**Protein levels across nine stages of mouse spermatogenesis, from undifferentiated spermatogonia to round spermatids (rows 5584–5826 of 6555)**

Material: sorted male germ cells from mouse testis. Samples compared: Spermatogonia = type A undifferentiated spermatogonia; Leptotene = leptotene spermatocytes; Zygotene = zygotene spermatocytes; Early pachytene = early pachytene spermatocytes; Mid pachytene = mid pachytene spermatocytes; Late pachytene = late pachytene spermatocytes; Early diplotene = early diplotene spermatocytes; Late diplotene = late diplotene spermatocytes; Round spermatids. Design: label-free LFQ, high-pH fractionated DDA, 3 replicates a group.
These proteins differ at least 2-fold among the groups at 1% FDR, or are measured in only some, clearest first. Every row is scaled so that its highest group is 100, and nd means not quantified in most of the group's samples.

Gene	Accession	Protein	Spermatogonia	Leptotene	Zygotene	Early pachytene	Mid pachytene	Late pachytene	Early diplotene	Late diplotene	Round spermatids
Ccdc30	Q8BVF4	Coiled-coil domain-containing protein 30	nd	nd	nd	nd	nd	27	66	100	58
Mtfr2	Q8VED8	Mitochondrial fission regulator 2	47	40	62	54	34	52	57	100	46
Q3TTL0	Q3TTL0	Uncharacterized protein C3orf38 homolog	37	30	64	100	75	53	48	43	52
Eipr1	Q8K0G5	EARP and GARP complex-interacting protein 1	48	100	63	65	78	81	79	66	69
Med29	Q9DB91	Mediator of RNA polymerase II transcription subunit 29	50	83	23	33	60	100	84	73	82
Mtg1	Q8R2R6	Mitochondrial ribosome-associated GTPase 1	43	43	68	100	77	41	58	43	38
Nkiras2	Q9CR56	NF-kappa-B inhibitor-interacting Ras-like protein 2	37	58	100	81	64	70	92	78	86
Ccdc42	Q5SV66	Coiled-coil domain-containing protein 42	nd	nd	nd	nd	32	47	50	100	96
Coil	Q5SU73	Coilin	67	62	45	45	59	87	78	100	57
Bank1	Q80VH0	B-cell scaffold protein with ankyrin repeats	38	53	68	75	57	65	100	92	67
Mycbp	Q9EQS3	c-Myc-binding protein	83	61	100	82	72	45	87	74	91
Bpnt2	Q80V26	Golgi-resident adenosine 3',5'-bisphosphate 3'-phosphatase	38	44	97	100	60	57	71	70	60
Cd34	Q64314	Hematopoietic progenitor cell antigen CD34	100	15	19	18	31	26	13	36	40
Q9CRC3	Q9CRC3	UPF0235 protein C15orf40 homolog	15	nd	9	19	44	7	44	100	65
Ubxn4	Q8VCH8	UBX domain-containing protein 4	39	55	81	86	100	76	63	96	71
Drg2	Q9QXB9	Developmentally-regulated GTP-binding protein 2	73	64	40	51	100	63	63	93	85
Pradc1	Q9D9N8	Protease-associated domain-containing protein 1	35	16	53	51	37	60	80	100	76
Triap1	Q9D8Z2	TP53-regulated inhibitor of apoptosis 1	100	91	76	45	68	38	49	62	38
Pik3c3	Q6PF93	Phosphatidylinositol 3-kinase catalytic subunit type 3	100	83	60	59	66	69	55	49	51
Ttll4	Q80UG8	Tubulin monoglutamylase TTLL4	43	35	29	52	100	71	67	32	44
Ccdc54	Q9DAL3	Coiled-coil domain-containing protein 54	nd	nd	28	67	nd	nd	nd	nd	100
Rhoa/Rhoc	Q9QUI0	Transforming protein RhoA	100	93	58	51	53	44	54	59	94
Elavl4	Q61701	ELAV-like protein 4	nd	47	100	27	23	26	21	18	nd
Snx15	Q91WE1	Sorting nexin-15	40	39	48	65	75	100	81	68	82
Gmfb	Q9CQI3	Glia maturation factor beta	43	52	57	71	87	100	86	86	91
Atg101	Q9D8Z6	Autophagy-related protein 101	40	87	31	39	41	76	56	61	100
Trmt61a	Q80XC2	tRNA (adenine(58)-N(1))-methyltransferase catalytic subunit TRMT61A	73	85	70	100	52	52	66	49	40
Kank3	Q9Z1P7	KN motif and ankyrin repeat domain-containing protein 3	68	31	30	40	30	45	47	81	100
Gne	Q91WG8	Bifunctional UDP-N-acetylglucosamine 2-epimerase/N-acetylmannosamine kinase	100	47	36	31	21	24	16	14	41
Vill	Q91YD6	Villin-like protein	33	22	37	100	42	29	27	26	29
Acbd3	Q8BMP6	Golgi resident protein GCP60	50	77	100	90	95	94	83	83	78
Pafah1b2	Q61206	Platelet-activating factor acetylhydrolase IB subunit alpha2	48	71	75	73	97	91	35	100	80
Eaf1	Q9D4C5	ELL-associated factor 1	55	100	37	35	48	37	15	17	80
Pbxip1	Q3TVI8	Pre-B-cell leukemia transcription factor-interacting protein 1	31	31	21	nd	17	66	57	100	31
Ctnnbl1	Q9CWL8	Beta-catenin-like protein 1	45	71	68	69	80	85	83	86	100
Txndc11	Q8K2W3	Thioredoxin domain-containing protein 11	27	nd	100	48	nd	nd	nd	nd	nd
Nefm	P08553	Neurofilament medium polypeptide	100	16	35	38	25	46	49	75	60
Pbx4	Q99NE9	Pre-B-cell leukemia transcription factor 4	nd	nd	nd	18	62	100	63	43	65
Ppme1	Q8BVQ5	Protein phosphatase methylesterase 1	42	64	58	63	88	89	100	79	85
Zdhhc12	Q8VC90	Palmitoyltransferase ZDHHC12	43	nd	nd	nd	33	78	94	100	97
Ndufc2	Q9CQ54	NADH dehydrogenase [ubiquinone] 1 subunit C2	47	49	69	87	70	66	100	79	80
Mrps33	Q9D2R8	Small ribosomal subunit protein mS33	64	45	100	80	78	67	90	80	59
Spg21	Q9CQC8	Maspardin	97	17	45	44	27	37	nd	100	29
Ndufaf5	A2APY7	Arginine-hydroxylase NDUFAF5, mitochondrial	93	96	100	84	43	59	92	83	63
Dennd2b	Q924W7	DENN domain-containing protein 2B	47	100	35	14	nd	nd	nd	nd	nd
Elmod2	Q8BGF6	ELMO domain-containing protein 2	33	49	78	69	72	93	100	93	83
Gpatch11	Q3UFS4	G patch domain-containing protein 11	60	100	95	52	34	52	33	40	51
Hikeshi	Q9DD02	Protein Hikeshi	54	66	100	91	68	70	49	45	60
Hax1	O35387	HCLS1-associated protein X-1	100	84	57	90	83	42	63	36	46
Fbxo10	Q7TQF2	F-box only protein 10	100	47	19	28	67	62	39	63	35
Med8	Q9D7W5	Mediator of RNA polymerase II transcription subunit 8	36	86	59	80	69	83	100	69	70
Rpl8	P62918	Large ribosomal subunit protein uL2	100	69	53	47	72	62	83	83	89
Edrf1	Q6GQV7	Erythroid differentiation-related factor 1	100	52	46	59	98	78	51	44	64
Pex16	Q91XC9	Peroxisomal membrane protein PEX16	55	49	82	72	57	74	92	99	100
Ubr7	Q8BU04	Putative E3 ubiquitin-protein ligase UBR7	58	100	78	74	77	67	48	47	70
Atp5mk	Q78IK2	ATP synthase F(0) complex subunit k, mitochondrial	50	69	72	71	54	47	85	100	88
Mon1b	Q8BMQ8	Vacuolar fusion protein MON1 homolog B	29	24	65	39	84	51	75	100	96
Ina	P46660	Alpha-internexin	100	nd	nd	nd	46	17	nd	24	28
Nrbf2	Q8VCQ3	Nuclear receptor-binding factor 2	100	26	28	17	nd	10	nd	nd	20
Rab11a	P62492	Ras-related protein Rab-11A	nd	40	nd	100	42	36	32	nd	25
Rmi1	Q9D4G9	RecQ-mediated genome instability protein 1	65	46	68	79	93	100	99	86	57
Prpf38b	Q80SY5	Pre-mRNA-splicing factor 38B	51	55	50	51	69	93	86	81	100
Scnm1	Q8K136	Sodium channel modifier 1	100	72	25	36	23	19	nd	18	34
Banf1	O54962	Barrier-to-autointegration factor	40	75	54	55	60	48	75	100	74
Vdac3	Q60931	Non-selective voltage-gated ion channel VDAC3	47	43	68	70	65	61	61	100	82
Cfap53	Q9D439	Cilia- and flagella-associated protein 53	nd	nd	nd	nd	44	71	80	100	69
Gpatch1	Q9DBM1	G patch domain-containing protein 1	43	70	69	79	90	100	82	68	66
Ubac2	Q8R1K1	Ubiquitin-associated domain-containing protein 2	63	46	91	100	85	82	66	55	92
Ube2r2	Q6ZWZ2	Ubiquitin-conjugating enzyme E2 R2	100	nd	34	56	47	72	69	52	51
Tmx2	Q9D710	Thioredoxin-related transmembrane protein 2	93	47	78	100	79	78	63	54	42
Bst2	Q8R2Q8	Bone marrow stromal antigen 2	20	100	59	43	21	42	28	26	26
Ube2w	Q8VDW4	Ubiquitin-conjugating enzyme E2 W	26	42	33	28	33	74	85	100	27
Abcd2	Q61285	ATP-binding cassette sub-family D member 2	100	nd	12	14	22	nd	nd	nd	47
Ric8b	Q80XE1	Chaperone Ric-8B	16	15	nd	45	nd	nd	100	nd	nd
Cibar1	Q8BP22	CBY1-interacting BAR domain-containing protein 1	98	nd	nd	42	34	100	32	36	63
Znf511	Q6P0X2	Zinc finger protein 511	36	42	40	37	48	100	65	95	62
Tjap1	Q9DCD5	Tight junction-associated protein 1	100	53	40	27	35	39	30	38	41
E9QMW4	E9QMW4	Uncharacterized protein C16orf96 homolog	25	100	55	51	nd	87	97	75	61
Trim26	Q99PN3	Tripartite motif-containing protein 26	97	100	21	22	nd	nd	nd	nd	nd
Med7	Q9CZB6	Mediator of RNA polymerase II transcription subunit 7	50	24	48	100	58	70	47	53	50
Cdca7	Q9D0M2	Cell division cycle-associated protein 7	100	14	nd	9	nd	nd	nd	nd	nd
Yars2	Q8BYL4	Tyrosine--tRNA ligase, mitochondrial	74	64	78	100	85	80	65	55	46
Tspyl1	O88852	Testis-specific Y-encoded-like protein 1	100	27	88	50	nd	36	nd	nd	nd
Aftph	Q80WT5	Aftiphilin	44	55	85	80	86	76	90	78	100
Tra2b	P62996	Transformer-2 protein homolog beta	50	78	53	66	67	72	83	96	100
Scrn3	Q3TMH2	Secernin-3	36	53	47	54	100	80	93	61	79
Sanbr	Q68FF0	SANT and BTB domain regulator of class switch recombination	nd	29	nd	nd	29	47	46	84	100
Tbata	Q7TSD4	Protein TBATA	nd	nd	13	nd	nd	nd	nd	nd	100
Mrpl3	Q99N95	Large ribosomal subunit protein uL3m	100	67	81	73	63	49	52	66	54
Csnk1d	Q9DC28	Casein kinase I isoform delta	100	98	67	95	74	60	65	48	70
Mms22l	B1AUR6	Protein MMS22-like	15	53	55	72	100	45	28	97	48
Spdya	Q5IBH7	Speedy protein A	29	25	100	90	54	91	95	51	35
Ss18	Q62280	Protein SSXT	100	36	43	72	71	56	41	63	65
Cdkn1c	P49919	Cyclin-dependent kinase inhibitor 1C	100	nd	nd	19	20	15	nd	nd	nd
Plxna1	P70206	Plexin-A1	100	33	57	64	16	nd	42	68	57
Git2	Q9JLQ2	ARF GTPase-activating protein GIT2	100	90	55	54	86	63	66	54	47
Nudt17	Q9CWD3	m7GpppN-mRNA hydrolase NUDT17	nd	88	100	56	44	35	nd	nd	37
Smap	Q9R0P4	Small acidic protein	33	37	43	56	68	74	100	88	71
Mcu	Q3UMR5	Calcium uniporter protein, mitochondrial	100	11	10	nd	20	nd	nd	nd	nd
Dcaf11	Q91VU6	DDB1- and CUL4-associated factor 11	29	100	39	31	24	31	37	41	44
Slc30a5	Q8R4H9	Proton-coupled zinc antiporter SLC30A5	61	75	100	83	40	30	nd	nd	40
Nfatc3	P97305	Nuclear factor of activated T-cells, cytoplasmic 3	9	53	27	47	45	14	80	100	89
Tango6	Q8C3S2	Transport and Golgi organization protein 6 homolog	60	74	28	52	67	100	79	50	61
Asxl2	Q8BZ32	Putative Polycomb group protein ASXL2	56	60	nd	nd	nd	20	nd	100	86
Rpl36a	P83882	Large ribosomal subunit protein eL42	100	57	51	54	61	99	57	48	68
Adck1	Q9D0L4	AarF domain-containing protein kinase 1	40	66	100	80	49	50	50	50	46
Ube2q1	Q7TSS2	Ubiquitin-conjugating enzyme E2 Q1	54	84	70	49	63	73	84	82	100
Alas1	Q8VC19	5-aminolevulinate synthase, non-specific, mitochondrial	38	nd	21	67	61	100	75	70	54
Kif24	Q6NWW5	Kinesin-like protein KIF24	32	78	63	72	69	84	76	100	39
Wdr73	Q9CWR1	Integrator complex assembly factor WDR73	90	50	54	64	100	76	70	49	72
Ring1	O35730	E3 ubiquitin-protein ligase RING1	37	100	37	38	84	59	86	81	70
Trank1	Q8BV79	TPR and ankyrin repeat-containing protein 1	37	100	72	55	43	23	32	8	28
Slc25a46	Q9CQS4	Mitochondrial outer membrane protein SLC25A46	82	59	100	54	23	27	21	39	100
Fmnl2	A2APV2	Formin-like protein 2	89	100	72	28	nd	nd	nd	32	nd
Rsc1a1	Q9ER99	Regulatory solute carrier protein family 1 member 1	81	83	39	50	39	34	29	100	50
Taf10	Q8K0H5	Transcription initiation factor TFIID subunit 10	59	93	100	83	82	73	49	70	60
Rpl18a	P62717	Large ribosomal subunit protein eL20	100	45	66	62	72	70	58	60	63
Rabl6	Q5U3K5	Rab-like protein 6	84	100	79	71	48	51	46	57	55
Nkiras1	Q8CEC5	NF-kappa-B inhibitor-interacting Ras-like protein 1	17	100	56	35	17	nd	nd	nd	nd
Mia2	Q91ZV0	Melanoma inhibitory activity protein 2	49	51	61	76	92	100	97	96	78
Appbp2	Q9DAX9	Amyloid protein-binding protein 2	44	100	44	34	32	32	45	28	42
Nt5c	Q9JM14	5'(3')-deoxyribonucleotidase, cytosolic type	100	69	41	39	62	50	46	38	44
Eif4h	Q9WUK2	Eukaryotic translation initiation factor 4H	63	44	38	64	70	100	88	72	80
Mcrs1	Q99L90	Microspherule protein 1	65	69	61	83	100	76	68	47	50
Mob4	Q6PEB6	MOB-like protein phocein	44	89	100	86	75	63	49	56	54
Atrn	Q9WU60	Attractin	41	76	100	82	30	nd	nd	nd	nd
Iqch	Q9D2K4	IQ domain-containing protein H	nd	nd	nd	nd	49	78	100	74	84
Ciao2b	Q9D187	Cytosolic iron-sulfur assembly component 2B	71	100	78	53	62	68	50	47	59
Rogdi	Q3TDK6	Protein rogdi homolog	30	79	47	57	66	98	100	76	77
Hykk	Q5U5V2	Hydroxylysine kinase	100	55	36	33	nd	25	nd	nd	nd
Yipf4	Q8C407	Protein YIPF4	23	58	64	61	53	41	55	100	97
Ankrd49	Q8VE42	Ankyrin repeat domain-containing protein 49	44	42	49	45	62	100	99	65	79
Khdc4	Q3TCX3	KH homology domain-containing protein 4	100	88	58	56	68	74	46	42	67
Cep126	Q0VBV7	Centrosomal protein of 126 kDa	nd	83	36	nd	27	58	70	100	66
Gemin8	Q8BHE1	Gem-associated protein 8	83	100	60	70	42	nd	nd	27	nd
Gtpbp2	Q3UJK4	GTP-binding protein 2	13	nd	100	20	28	37	21	25	29
Akap7	Q7TN79	A-kinase anchor protein 7 isoform gamma	44	83	100	71	32	31	41	34	46
Psmb2	Q9R1P3	Proteasome subunit beta type-2	68	77	49	52	74	79	100	89	91
Syngr1	O55100	Synaptogyrin-1	nd	58	100	56	45	28	nd	nd	51
Dxo	O70348	Decapping and exoribonuclease protein	47	73	100	62	66	68	59	47	63
Dpf2	Q61103	Zinc finger protein ubi-d4	100	79	73	85	72	59	45	58	54
Rabac1	Q9Z0S9	Prenylated Rab acceptor protein 1	38	46	100	97	39	73	50	38	47
Ube2v2	Q9D2M8	Ubiquitin-conjugating enzyme E2 variant 2	39	74	47	42	69	67	63	78	100
D8Ertd738e	Q8R1F0	Leydig cell tumor 10 kDa protein homolog	76	100	64	78	68	61	89	31	32
Hacl1	Q9QXE0	2-hydroxyacyl-CoA lyase 1	40	47	61	52	59	97	68	100	83
Rps24	P62849	Small ribosomal subunit protein eS24	100	82	52	46	75	64	61	59	52
Nat14	Q8BVG8	Probable N-acetyltransferase 14	nd	nd	40	nd	54	61	100	83	80
B3galt4	Q9Z0F0	Beta-1,3-galactosyltransferase 4	28	nd	42	nd	nd	52	72	100	53
Cxxc1	Q9CWW7	CXXC-type zinc finger protein 1	100	54	71	80	53	45	46	54	51
Traf7	Q922B6	E3 ubiquitin-protein ligase TRAF7	61	57	30	53	92	97	100	66	58
Naf1	Q3UMQ8	H/ACA ribonucleoprotein complex non-core subunit NAF1	51	90	100	58	59	51	28	29	43
Lmbrd1	Q8K0B2	Lysosomal cobalamin transport escort protein LMBD1	nd	42	82	100	nd	nd	nd	nd	43
Tor3a	Q9ER38	Torsin-3A	61	nd	nd	nd	38	19	100	nd	51
Atp5po	Q9DB20	ATP synthase peripheral stalk subunit OSCP, mitochondrial	84	49	78	82	90	87	85	100	82
Cops6	O88545	COP9 signalosome complex subunit 6	64	75	48	59	90	100	94	85	92
Dcaf10	A2AKB9	DDB1- and CUL4-associated factor 10	48	97	63	85	100	78	57	40	54
Ifitm3/Ifitm2	Q9CQW9	Interferon-induced transmembrane protein 3	100	18	14	18	nd	nd	nd	nd	nd
Cdca7l	Q922M5	Cell division cycle-associated 7-like protein	88	100	51	30	18	nd	nd	15	nd
Arid4a	F8VPQ2	AT-rich interactive domain-containing protein 4A	100	nd	26	73	65	76	74	48	44
Q9D1Z2	Q9D1Z2	Uncharacterized protein C11orf91 homolog	nd	nd	nd	nd	nd	12	nd	31	100
Mlec	Q6ZQI3	Malectin	61	42	99	94	66	91	100	84	77
Ptprm	P28828	Receptor-type tyrosine-protein phosphatase mu	nd	nd	nd	29	100	32	37	19	13
Cirbp	P60824	Cold-inducible RNA-binding protein	53	100	88	68	66	37	73	93	54
Atp5pf	P97450	ATP synthase peripheral stalk subunit F6, mitochondrial	81	46	67	66	84	81	68	100	76
Rnf166	Q3U9F6	E3 ubiquitin-protein ligase RNF166	nd	nd	33	35	81	100	61	68	77
Vcpkmt	Q8C436	Protein N-lysine methyltransferase METTL21D	100	62	35	37	33	48	33	23	28
Tbc1d24	Q3UUG6	TBC1 domain family member 24	100	50	54	46	39	38	29	20	30
Myo5b	P21271	Unconventional myosin-Vb	28	18	100	26	19	25	nd	52	39
Otulin	Q3UCV8	Ubiquitin thioesterase otulin	92	95	93	89	37	82	100	75	82
Dpy30	Q99LT0	Protein dpy-30 homolog	45	100	45	40	31	24	34	39	20
Urgcp	Q5NCI0	Up-regulator of cell proliferation	100	nd	22	27	nd	nd	nd	nd	nd
Piga	Q64323	Phosphatidylinositol N-acetylglucosaminyltransferase subunit A	19	22	51	100	30	nd	nd	nd	nd
Cic	Q924A2	Protein capicua homolog	100	56	45	39	nd	nd	28	nd	nd
Timm9	Q9WV98	Mitochondrial import inner membrane translocase subunit Tim9	67	45	59	69	70	72	73	100	86
Atp1a2	Q6PIE5	Sodium/potassium-transporting ATPase subunit alpha-2	66	69	24	23	34	nd	52	89	100
Mib1	Q80SY4	E3 ubiquitin-protein ligase MIB1	47	58	44	34	50	63	99	100	85
Tes	P47226	Testin	40	29	32	30	27	29	40	40	100
Polr2m	Q6P6I6	DNA-directed RNA polymerase II subunit GRINL1A	52	42	41	31	100	68	60	55	57
Nlrp4a	Q8BU40	NACHT, LRR and PYD domains-containing protein 4A	60	85	nd	100	nd	45	36	69	53
Chd2	E9PZM4	Chromodomain-helicase-DNA-binding protein 2	48	37	73	100	79	84	57	68	40
Kpna1	Q60960	Importin subunit alpha-5	80	100	90	87	62	52	49	50	53
Pxylp1	Q8BHA9	2-phosphoxylose phosphatase 1	nd	100	41	55	26	nd	nd	32	36
Sapcd2	Q9D818	Suppressor APC domain-containing protein 2	nd	nd	nd	nd	35	58	77	100	73
Mef2d	Q63943	Myocyte-specific enhancer factor 2D	60	100	43	32	41	37	nd	nd	nd
Retsat	Q64FW2	All-trans-retinol 13,14-reductase	79	nd	17	nd	nd	nd	100	nd	nd
Znf821	Q6PD05	Zinc finger protein 821	nd	nd	28	33	43	36	48	79	100
Irf3	P70671	Interferon regulatory factor 3	100	41	27	64	94	76	41	37	50
Ppif	Q99KR7	Peptidyl-prolyl cis-trans isomerase F, mitochondrial	100	24	25	25	50	28	34	30	35
Pkd2l2	Q9JLG4	Polycystin-2-like protein 2	nd	nd	nd	nd	nd	nd	22	52	100
Rfx3	P48381	Transcription factor RFX3	100	55	34	36	24	nd	nd	nd	34
Desi1	Q9CQT7	Desumoylating isopeptidase 1	38	32	17	26	51	100	75	36	84
Noct	O35710	Nocturnin	35	nd	40	51	67	74	100	63	36
Mrps10	Q80ZK0	Small ribosomal subunit protein uS10m	100	64	86	91	94	62	65	59	41
Dcaf15	Q6PFH3	DDB1- and CUL4-associated factor 15	69	45	34	85	100	86	65	44	57
Mrpl30	Q9D7N6	Large ribosomal subunit protein uL30m	100	35	55	56	55	57	40	47	34
Rtf2	Q99K95	Replication termination factor 2	75	90	56	29	54	53	71	70	100
Q8BGC1	Q8BGC1	UPF0489 protein C5orf22 homolog	34	57	40	39	100	74	46	49	53
Nup42	Q8CIC2	Nucleoporin NUP42	45	37	86	100	88	93	76	89	85
Nfe2l1	Q61985	Endoplasmic reticulum membrane sensor NFE2L1	59	21	44	100	29	nd	nd	nd	nd
Ggt7	Q99JP7	Glutathione hydrolase 7	45	96	78	58	54	30	37	80	100
Fam162a	Q9D6U8	Protein FAM162A	65	49	73	72	81	95	100	100	96
Tbccd1	Q640P7	TBCC domain-containing protein 1	29	54	94	72	58	100	82	72	38
Timm10b	Q9WV96	Mitochondrial import inner membrane translocase subunit Tim10 B	34	28	29	56	100	71	76	70	52
Mrpl35	Q9CQL6	Large ribosomal subunit protein bL35m	100	23	84	60	33	46	nd	40	60
Psmg4	P0C7N9	Proteasome assembly chaperone 4	33	35	34	56	100	63	51	52	40
Daam1	Q8BPM0	Disheveled-associated activator of morphogenesis 1	56	67	60	72	26	43	74	100	67
Mtmr10	Q7TPM9	Myotubularin-related protein 10	62	97	100	64	87	27	nd	89	87
Klhdc2	Q4G5Y1	Kelch domain-containing protein 2	100	30	28	29	61	24	68	33	37
Derl1	Q99J56	Derlin-1	100	37	42	66	38	36	46	65	86
Akap10	O88845	A-kinase anchor protein 10, mitochondrial	46	77	100	92	89	88	73	73	91
Mad2l1	Q9Z1B5	Mitotic spindle assembly checkpoint protein MAD2A	51	43	72	100	65	70	47	44	46
Lrrc43	Q3V0L5	Leucine-rich repeat-containing protein 43	nd	nd	nd	nd	nd	nd	17	100	44
Gatd1	Q8BFQ8	Glutamine amidotransferase-like class 1 domain-containing protein 1	100	92	71	48	54	43	52	47	45
Nprl3	Q8VIJ8	GATOR1 complex protein NPRL3	42	54	79	100	85	96	80	49	58
Zfand2b	Q91X58	AN1-type zinc finger protein 2B	100	nd	nd	27	nd	nd	23	25	29
Poln	Q7TQ07	DNA polymerase nu	nd	nd	60	84	81	100	34	nd	53
Lkaaear1	Q8BIG2	Protein LKAAEAR1	nd	nd	nd	nd	nd	nd	17	66	100
Terf2ip	Q91VL8	Telomeric repeat-binding factor 2-interacting protein 1	45	75	100	93	66	60	67	64	60
Srsf10	Q9R0U0	Serine/arginine-rich splicing factor 10	60	80	73	59	84	40	96	96	100
E2f6	O54917	Transcription factor E2F6	100	40	19	nd	nd	nd	nd	nd	nd
Zfand6	Q9DCH6	AN1-type zinc finger protein 6	98	100	41	nd	30	37	nd	nd	47
Cetn3	O35648	Centrin-3	53	40	46	53	48	88	71	100	73
Cdkl4	Q3TZA2	Cyclin-dependent kinase-like 4	nd	nd	nd	26	nd	68	75	100	74
Pex7	P97865	Peroxisomal targeting signal 2 receptor	56	56	61	54	100	58	48	32	31
Trip4	Q9QXN3	Activating signal cointegrator 1	48	85	100	91	75	85	80	72	70
Arel1	Q8CHG5	Apoptosis-resistant E3 ubiquitin protein ligase 1	32	nd	100	100	85	56	95	67	69
Uqcc3	Q8K2T4	Ubiquinol-cytochrome-c reductase complex assembly factor 3	18	23	22	44	51	91	100	89	43
Mrpl23	O35972	Large ribosomal subunit protein uL23m	100	69	67	83	63	46	45	50	36
Atp5f1d	Q9D3D9	ATP synthase F(1) complex subunit delta, mitochondrial	100	43	60	67	86	68	88	81	61
Cyb5r4	Q3TDX8	Cytochrome b5 reductase 4	31	52	85	99	100	47	67	52	62
Timm17a	Q9Z0V8	Mitochondrial import inner membrane translocase subunit Tim17-A	81	20	36	100	61	34	53	nd	38
Pagr1a	Q99L02	PAXIP1-associated glutamate-rich protein 1A	27	67	100	91	12	64	66	93	51
Pex2	P55098	Peroxisome biogenesis factor 2	nd	80	100	94	84	nd	nd	31	nd
Lig4	Q8BTF7	DNA ligase 4	37	36	54	50	90	79	78	100	76
Tbc1d7	Q9D0K0	TBC1 domain family member 7	70	91	71	55	100	73	52	38	54
Tmem126a	Q9D8Y1	Transmembrane protein 126A	44	59	83	82	77	97	76	94	100
Aifm3	Q3TY86	Apoptosis-inducing factor 3	23	100	60	35	nd	nd	nd	nd	nd
Mei4	Q8BRM6	Meiosis-specific protein MEI4	nd	100	24	nd	nd	nd	nd	nd	nd
Tmtc4	Q8BG19	Protein O-mannosyl-transferase TMTC4	100	72	19	42	19	nd	nd	nd	nd
Mok	Q9WVS4	MAPK/MAK/MRK overlapping kinase	nd	nd	nd	37	47	65	62	85	100
Plxnb2	B2RXS4	Plexin-B2	100	34	nd	16	17	61	13	16	43
Bag2	Q91YN9	BAG family molecular chaperone regulator 2	35	69	18	28	51	26	63	100	57
Hemk2	Q6SKR2	Methyltransferase HEMK2	25	37	88	41	67	75	100	45	58